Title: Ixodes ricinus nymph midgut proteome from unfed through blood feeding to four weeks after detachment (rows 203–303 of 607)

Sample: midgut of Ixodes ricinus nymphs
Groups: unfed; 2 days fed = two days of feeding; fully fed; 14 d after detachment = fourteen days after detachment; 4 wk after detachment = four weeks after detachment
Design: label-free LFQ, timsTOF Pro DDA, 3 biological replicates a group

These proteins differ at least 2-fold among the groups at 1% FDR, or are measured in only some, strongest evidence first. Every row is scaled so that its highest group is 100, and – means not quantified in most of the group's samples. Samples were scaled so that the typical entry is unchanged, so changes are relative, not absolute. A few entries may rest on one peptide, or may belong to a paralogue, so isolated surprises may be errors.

Irseq_843373 putative influenza virus ns1a-binding protein SAMPLES: mean_LFQ_UF_n-18, mean_LFQ_2D_n-19, mean_LFQ_FF_n-21, mean_LFQ_14AD_n-19, mean_LFQ_4wAD_n-19 | unfed = 19, 2 days fed = 30, fully fed = 100, 14 d after detachment = 32, 4 wk after detachment = 44
V5HKX7 Putative death-associated protein 1 | unfed = 100, 2 days fed = 41, fully fed = 18, 14 d after detachment = 38, 4 wk after detachment = 27
A0A0K8RCL8 Ribosomal protein L37 | unfed = 21, 2 days fed = 100, fully fed = –, 14 d after detachment = –, 4 wk after detachment = –
JAP71861.1 putative aldehyde dehydrogenase, partial | unfed = 53, 2 days fed = 27, fully fed = 100, 14 d after detachment = 79, 4 wk after detachment = 69
JAP72879.1 putative mitochondrial adp/atp carrier | unfed = 20, 2 days fed = 34, fully fed = 100, 14 d after detachment = 28, 4 wk after detachment = 33
A4GTA7 Cathepsin B-like cysteine protease form 1 | unfed = –, 2 days fed = 19, fully fed = 46, 14 d after detachment = 83, 4 wk after detachment = 100
Irseq_1047090 putative rna-binding protein 1 - 10 OH-glycosylation sites SAMPLES: mean_LFQ_UF_n-20, mean_LFQ_2D_n-20, mean_LFQ_FF_n-19 | unfed = 81, 2 days fed = 100, fully fed = 29, 14 d after detachment = –, 4 wk after detachment = –
A0A0K8R783 Electron transfer flavoprotein subunit beta | unfed = 100, 2 days fed = 48, fully fed = 74, 14 d after detachment = 40, 4 wk after detachment = 21
V5HDT5 Putative cathepsin b | unfed = 27, 2 days fed = 41, fully fed = 100, 14 d after detachment = 98, 4 wk after detachment = 87
seqSigP-736507 putative glycine cleavage system h protein lipoate-binding SAMPLES: mean_LFQ_UF_n-19, mean_LFQ_2D_n-20, mean_LFQ_FF_n-20, mean_LFQ_14AD_n-19, mean_LFQ_4wAD_n-18 | unfed = 36, 2 days fed = 100, fully fed = 58, 14 d after detachment = 44, 4 wk after detachment = 25
V5HKG2 60S ribosomal protein L34 | unfed = 53, 2 days fed = 100, fully fed = 25, 14 d after detachment = –, 4 wk after detachment = –
A0A6B0VFB5 Putative ca2+-binding actin-bundling protein | unfed = 100, 2 days fed = 31, fully fed = 80, 14 d after detachment = 34, 4 wk after detachment = 37
JAP70825.1 putative microtubule-actin cross-linking factor 1 isoform x9, partial | unfed = 40, 2 days fed = –, fully fed = 100, 14 d after detachment = –, 4 wk after detachment = 14
JAP69791.1 putative golgin subfamily protein | unfed = –, 2 days fed = –, fully fed = 17, 14 d after detachment = 100, 4 wk after detachment = 61
A0A131Y9C2 Putative secreted protein | unfed = –, 2 days fed = 16, fully fed = 27, 14 d after detachment = 100, 4 wk after detachment = 50
V5HAY7 Putative serine protease-like protein | unfed = 68, 2 days fed = –, fully fed = 33, 14 d after detachment = 100, 4 wk after detachment = 83
JAP69104.1 putative cytosol aminopeptidase, partial | unfed = 100, 2 days fed = 28, fully fed = 60, 14 d after detachment = 64, 4 wk after detachment = 73
JAP71956.1 putative 40s ribosomal protein s8, partial | unfed = 75, 2 days fed = 100, fully fed = 24, 14 d after detachment = –, 4 wk after detachment = –
rpl4 Putative ribosomal protein | unfed = 84, 2 days fed = 100, fully fed = 48, 14 d after detachment = –, 4 wk after detachment = 23
A0A0K8RBW6 Putative ubiquitin-conjugating enzyme e2 | unfed = 100, 2 days fed = 39, fully fed = 21, 14 d after detachment = –, 4 wk after detachment = –
A0A6B0UWN3 Protein tyrosine phosphatase | unfed = 100, 2 days fed = 18, fully fed = –, 14 d after detachment = –, 4 wk after detachment = –
V5GZ03 Putative adenylate cyclase-associated protein cap/srv2p | unfed = –, 2 days fed = 17, fully fed = 81, 14 d after detachment = 73, 4 wk after detachment = 100
A0A6B0VC84 Putative plasminogen activator inhibitor 1 rna-binding protein | unfed = 100, 2 days fed = 25, fully fed = 11, 14 d after detachment = –, 4 wk after detachment = –
A0A0K8RPD6 Putative acetyl-coa acetyltransferase | unfed = 97, 2 days fed = 100, fully fed = 69, 14 d after detachment = 37, 4 wk after detachment = 27
V5H3J1 Putative secreted protein | unfed = 100, 2 days fed = 34, fully fed = 43, 14 d after detachment = 62, 4 wk after detachment = 97
A0A0K8RJV4 Protein disulfide-isomerase | unfed = 31, 2 days fed = 47, fully fed = 63, 14 d after detachment = 100, 4 wk after detachment = 96
V5H1L6 Putative catalytic domain of chitin deacetylase-like protein | unfed = –, 2 days fed = 100, fully fed = 77, 14 d after detachment = 26, 4 wk after detachment = –
A0A147BSS4 Putative biotinidase and vanin | unfed = 30, 2 days fed = 52, fully fed = 100, 14 d after detachment = 86, 4 wk after detachment = 65
Irseq_668728 | unfed = 36, 2 days fed = 29, fully fed = 35, 14 d after detachment = 88, 4 wk after detachment = 100
JAP75504.1 putative atp synthase h+ transporting mitochondrial f1 complex delta subunit precursor | unfed = 66, 2 days fed = 100, fully fed = 24, 14 d after detachment = 22, 4 wk after detachment = 41
A0A147BTW1 Putative secreted protein | unfed = –, 2 days fed = 100, fully fed = 15, 14 d after detachment = –, 4 wk after detachment = –
V5HW66 eIF-4F 25 kDa subunit | unfed = 100, 2 days fed = –, fully fed = 21, 14 d after detachment = –, 4 wk after detachment = –
JAB74987.1 putative villin headpiece vhp domain-containing protein, partial | unfed = 100, 2 days fed = 20, fully fed = –, 14 d after detachment = –, 4 wk after detachment = –
seqSigP-1037257 Conserved secreted protein precursor SAMPLES: mean_LFQ_FF_n-16, mean_LFQ_4wAD_n-17 | unfed = –, 2 days fed = –, fully fed = 23, 14 d after detachment = –, 4 wk after detachment = 100
A0A0K8RQI7 Putative mitochondrial/chloroplast ribosomal protein l12 | unfed = 50, 2 days fed = 100, fully fed = 22, 14 d after detachment = –, 4 wk after detachment = –
JAB79015.1 putative muscle-specific protein | unfed = 100, 2 days fed = 59, fully fed = 31, 14 d after detachment = –, 4 wk after detachment = 87
A0A090XE89 Putative secreted protein | unfed = –, 2 days fed = 100, fully fed = 18, 14 d after detachment = –, 4 wk after detachment = –
A0A0K8R804 Putative 60s ribosomal protein l10 | unfed = 72, 2 days fed = 100, fully fed = 64, 14 d after detachment = 29, 4 wk after detachment = 35
Irseq_699730 | unfed = 100, 2 days fed = 22, fully fed = 33, 14 d after detachment = –, 4 wk after detachment = 28
JAP72047.1 putative rho guanine nucleotide exchange factor cdep | unfed = 100, 2 days fed = 24, fully fed = –, 14 d after detachment = –, 4 wk after detachment = –
V5IFB6 Integrin beta | unfed = 100, 2 days fed = 52, fully fed = 19, 14 d after detachment = –, 4 wk after detachment = –
A0A0K8R2W1 Putative phosphatidylethanolamine-binding protein 1 | unfed = 100, 2 days fed = 78, fully fed = 22, 14 d after detachment = –, 4 wk after detachment = –
JAP72905.1 putative s-adenosylcysteine hydrolase | unfed = 62, 2 days fed = 34, fully fed = 74, 14 d after detachment = 88, 4 wk after detachment = 100
A0A6B0US26 Putative microplusin | unfed = 100, 2 days fed = 26, fully fed = –, 14 d after detachment = –, 4 wk after detachment = –
Irseq_995040 putative phosphoglycerate kinase SAMPLES: mean_LFQ_UF_n-18, mean_LFQ_2D_n-18, mean_LFQ_FF_n-20, mean_LFQ_14AD_n-19, mean_LFQ_4wAD_n-19 | unfed = 29, 2 days fed = 34, fully fed = 87, 14 d after detachment = 74, 4 wk after detachment = 100
JAP73985.1 putative 60s ribosomal protein l14 | unfed = 33, 2 days fed = 100, fully fed = 22, 14 d after detachment = –, 4 wk after detachment = –
JAP72410.1 putative beta beta-carotene | unfed = –, 2 days fed = –, fully fed = 26, 14 d after detachment = 100, 4 wk after detachment = 84
JAP71077.1 putative 3-ketoacyl-coa thiolase mitochondrial | unfed = 100, 2 days fed = 24, fully fed = 71, 14 d after detachment = 71, 4 wk after detachment = 73
V5HXT3 Putative cuticle protein 64 | unfed = 100, 2 days fed = 23, fully fed = –, 14 d after detachment = –, 4 wk after detachment = –
A0A0K8RDX3 V-type proton ATPase subunit G | unfed = 39, 2 days fed = 100, fully fed = 46, 14 d after detachment = 33, 4 wk after detachment = 29
ppiA Peptidyl-prolyl cis-trans isomerase | unfed = 100, 2 days fed = 82, fully fed = 34, 14 d after detachment = 41, 4 wk after detachment = 41
V5HKM6 Putative lysosomal pro-x carboxypeptidase | unfed = 52, 2 days fed = –, fully fed = 28, 14 d after detachment = 56, 4 wk after detachment = 100
A0A0K8RIY6 Putative ciboulot | unfed = 52, 2 days fed = 27, fully fed = 42, 14 d after detachment = 80, 4 wk after detachment = 100
Irseq_636220 putative rna-binding protein lark SAMPLES: mean_LFQ_UF_n-22, mean_LFQ_2D_n-22, mean_LFQ_FF_n-21, mean_LFQ_14AD_n-19, mean_LFQ_4wAD_n-20 | unfed = 91, 2 days fed = 100, fully fed = 35, 14 d after detachment = 30, 4 wk after detachment = 24
A0A0K8RC39 Sacchrp_dh_NADP domain-containing protein | unfed = 24, 2 days fed = –, fully fed = 69, 14 d after detachment = 86, 4 wk after detachment = 100
JAP69445.1 hypothetical protein, partial | unfed = –, 2 days fed = –, fully fed = 30, 14 d after detachment = 100, 4 wk after detachment = 95
JAP72940.1 putative methyltransferase | unfed = 100, 2 days fed = –, fully fed = 30, 14 d after detachment = –, 4 wk after detachment = –
JAP72892.1 putative vacuolar h+-atpase v1 sector subunit b | unfed = 29, 2 days fed = 23, fully fed = 100, 14 d after detachment = 46, 4 wk after detachment = 57
JAB70365.1 putative peritrophic membrane chitin binding protein | unfed = –, 2 days fed = 100, fully fed = 21, 14 d after detachment = –, 4 wk after detachment = –
JAP73252.1 putative profilin binds actin monomers | unfed = 100, 2 days fed = 33, fully fed = 33, 14 d after detachment = 71, 4 wk after detachment = 71
Irseq_671632 putative electron transfer flavoprotein SAMPLES: mean_LFQ_UF_n-19, mean_LFQ_2D_n-18, mean_LFQ_FF_n-19, mean_LFQ_14AD_n-19, mean_LFQ_4wAD_n-19 | unfed = 56, 2 days fed = 26, fully fed = 72, 14 d after detachment = 100, 4 wk after detachment = 94
JAP70165.1 putative m20 domain-containing peptidase | unfed = 100, 2 days fed = 29, fully fed = 27, 14 d after detachment = 29, 4 wk after detachment = 27
V5I100 60S ribosomal protein L23 | unfed = 44, 2 days fed = 100, fully fed = 26, 14 d after detachment = –, 4 wk after detachment = –
GST1 Heme-inducible glutathione S-transferase | unfed = 22, 2 days fed = 100, fully fed = 88, 14 d after detachment = 54, 4 wk after detachment = 46
A0A0K8R9X1 Putative long chain fatty acid acyl-coa ligase | unfed = 100, 2 days fed = 62, fully fed = 19, 14 d after detachment = –, 4 wk after detachment = –
V5IER4 40S ribosomal protein S9 | unfed = 35, 2 days fed = 100, fully fed = 29, 14 d after detachment = –, 4 wk after detachment = –
A0A6B0VFG1 Putative vesicle coat complex copi gamma subunit | unfed = –, 2 days fed = 34, fully fed = 100, 14 d after detachment = 22, 4 wk after detachment = –
V5GYX0 MOSC domain-containing protein | unfed = –, 2 days fed = –, fully fed = 31, 14 d after detachment = 83, 4 wk after detachment = 100
JAP71026.1 putative ras-related protein | unfed = –, 2 days fed = 32, fully fed = 76, 14 d after detachment = 100, 4 wk after detachment = 55
A0A147BUP8 Tetratricopeptide repeat protein 38 | unfed = –, 2 days fed = –, fully fed = 34, 14 d after detachment = 91, 4 wk after detachment = 100
V5HE91 Cystathionine beta-synthase | unfed = –, 2 days fed = 27, fully fed = 100, 14 d after detachment = –, 4 wk after detachment = –
V5IF11 Putative rna-binding protein musashi/mrna cleavage and polyadenylation factor i complex | unfed = 100, 2 days fed = 40, fully fed = 38, 14 d after detachment = 30, 4 wk after detachment = 30
V5HXA8 60S ribosomal protein L18 | unfed = 57, 2 days fed = 100, fully fed = 26, 14 d after detachment = –, 4 wk after detachment = –
A0A6B0VGE8 Putative actin-binding cytoskeleton protein filamin | unfed = 82, 2 days fed = 33, fully fed = 61, 14 d after detachment = 40, 4 wk after detachment = 100
JAP71935.1 putative long-chain acyl-coa synthetase amp-forming, partial | unfed = –, 2 days fed = 100, fully fed = 25, 14 d after detachment = –, 4 wk after detachment = –
JAP72558.1 putative transketolase | unfed = 27, 2 days fed = –, fully fed = 51, 14 d after detachment = 100, 4 wk after detachment = 80
A0A0K8R390 Putative amino acid transporter | unfed = 34, 2 days fed = 58, fully fed = 100, 14 d after detachment = 80, 4 wk after detachment = 82
A0A090XAZ0 Putative secreted protein | unfed = 22, 2 days fed = –, fully fed = –, 14 d after detachment = 45, 4 wk after detachment = 100
seqSigP-927432 putative vitellogenin-b - signalP detected SAMPLES: mean_LFQ_14AD_n-17, mean_LFQ_4wAD_n-20 | unfed = –, 2 days fed = –, fully fed = –, 14 d after detachment = 29, 4 wk after detachment = 100
A0A6B0VG57 Putative molecular chaperone grp170/sil1 hsp70 superfamily protein | unfed = –, 2 days fed = 30, fully fed = 100, 14 d after detachment = –, 4 wk after detachment = –
Irseq_665739 putative mitochondrial processing peptidase SAMPLES: mean_LFQ_UF_n-21, mean_LFQ_2D_n-22, mean_LFQ_FF_n-21, mean_LFQ_14AD_n-20, mean_LFQ_4wAD_n-20 | unfed = 84, 2 days fed = 100, fully fed = 85, 14 d after detachment = 41, 4 wk after detachment = 31
Irseq_923761 putative fructose-biphosphate aldolase SAMPLES: mean_LFQ_UF_n-23, mean_LFQ_2D_n-23, mean_LFQ_FF_n-23, mean_LFQ_14AD_n-24, mean_LFQ_4wAD_n-24 | unfed = 52, 2 days fed = 42, fully fed = 57, 14 d after detachment = 100, 4 wk after detachment = 93
V5I3C9 Putative myosin class v heavy chain | unfed = 53, 2 days fed = 33, fully fed = 59, 14 d after detachment = 100, 4 wk after detachment = 88
JAP71283.1 putative phosphoribosylamidoimidazole-succinocarboxamide synthase | unfed = 56, 2 days fed = 34, fully fed = 65, 14 d after detachment = 77, 4 wk after detachment = 100
A0A0K8RIJ1 Histone H2A | unfed = 100, 2 days fed = 86, fully fed = 32, 14 d after detachment = 42, 4 wk after detachment = 94
JAP72258.1 putative imp dehydrogenase/gmp reductase | unfed = 44, 2 days fed = 42, fully fed = 71, 14 d after detachment = 100, 4 wk after detachment = 84
JAB83216.1 putative aicar transformylase/imp cyclohydrolase/methylglyoxal synthase | unfed = 59, 2 days fed = 38, fully fed = 94, 14 d after detachment = 95, 4 wk after detachment = 100
A0A0K8R9H0 Complex I-B17 | unfed = 80, 2 days fed = 100, fully fed = 21, 14 d after detachment = –, 4 wk after detachment = –
JAP75129.1 putative conserved secreted protein precursor, partial | unfed = 28, 2 days fed = 35, fully fed = 100, 14 d after detachment = 42, 4 wk after detachment = 47
Irseq_930221 putative serine protease - signalP detected SAMPLES: mean_LFQ_FF_n-18, mean_LFQ_14AD_n-19, mean_LFQ_4wAD_n-19 | unfed = –, 2 days fed = –, fully fed = 15, 14 d after detachment = 100, 4 wk after detachment = 91
JAB75804.1 putative animal-type fatty acid synthase | unfed = –, 2 days fed = 51, fully fed = 100, 14 d after detachment = 81, 4 wk after detachment = 31
A0A6B0VAD8 Putative conserved secreted protein | unfed = 77, 2 days fed = 100, fully fed = 29, 14 d after detachment = –, 4 wk after detachment = –
JAP74853.1 putative secreted protein precursor, partial | unfed = 65, 2 days fed = –, fully fed = –, 14 d after detachment = 30, 4 wk after detachment = 100
Irseq_488272 putative leucine-rich repeat-containing protein 59 - probable fragment SAMPLES: mean_LFQ_UF_n-18, mean_LFQ_2D_n-20, mean_LFQ_FF_n-18 | unfed = 38, 2 days fed = 100, fully fed = 33, 14 d after detachment = –, 4 wk after detachment = –
A0A0K8RC33 40S ribosomal protein S23 | unfed = 100, 2 days fed = 92, fully fed = 25, 14 d after detachment = –, 4 wk after detachment = –
Irseq_650199 putative mitochondrial import inner membrane transloc SAMPLES: mean_LFQ_UF_n-19, mean_LFQ_2D_n-19, mean_LFQ_FF_n-18 | unfed = 100, 2 days fed = 95, fully fed = 26, 14 d after detachment = –, 4 wk after detachment = –
Irseq_632830 putative poly SAMPLES: mean_LFQ_UF_n-18, mean_LFQ_2D_n-19, mean_LFQ_FF_n-18 | unfed = 75, 2 days fed = 100, fully fed = 31, 14 d after detachment = –, 4 wk after detachment = –
JAP72518.1 putative ubiquinone oxidoreductase ndufs6/13 kda subunit | unfed = 73, 2 days fed = 100, fully fed = 26, 14 d after detachment = –, 4 wk after detachment = –
A0A0K8RHA6 LMWPc domain-containing protein | unfed = 93, 2 days fed = 100, fully fed = 31, 14 d after detachment = 50, 4 wk after detachment = 32
Irseq_829886 putative cytochrome p450 cyp2 subfamily protein SAMPLES: mean_LFQ_FF_n-16, mean_LFQ_14AD_n-17, mean_LFQ_4wAD_n-17 | unfed = –, 2 days fed = –, fully fed = 29, 14 d after detachment = 92, 4 wk after detachment = 100
JAP69002.1 putative eukaryotic translation initiation factor 2 subunit 1 | unfed = 32, 2 days fed = 100, fully fed = –, 14 d after detachment = –, 4 wk after detachment = –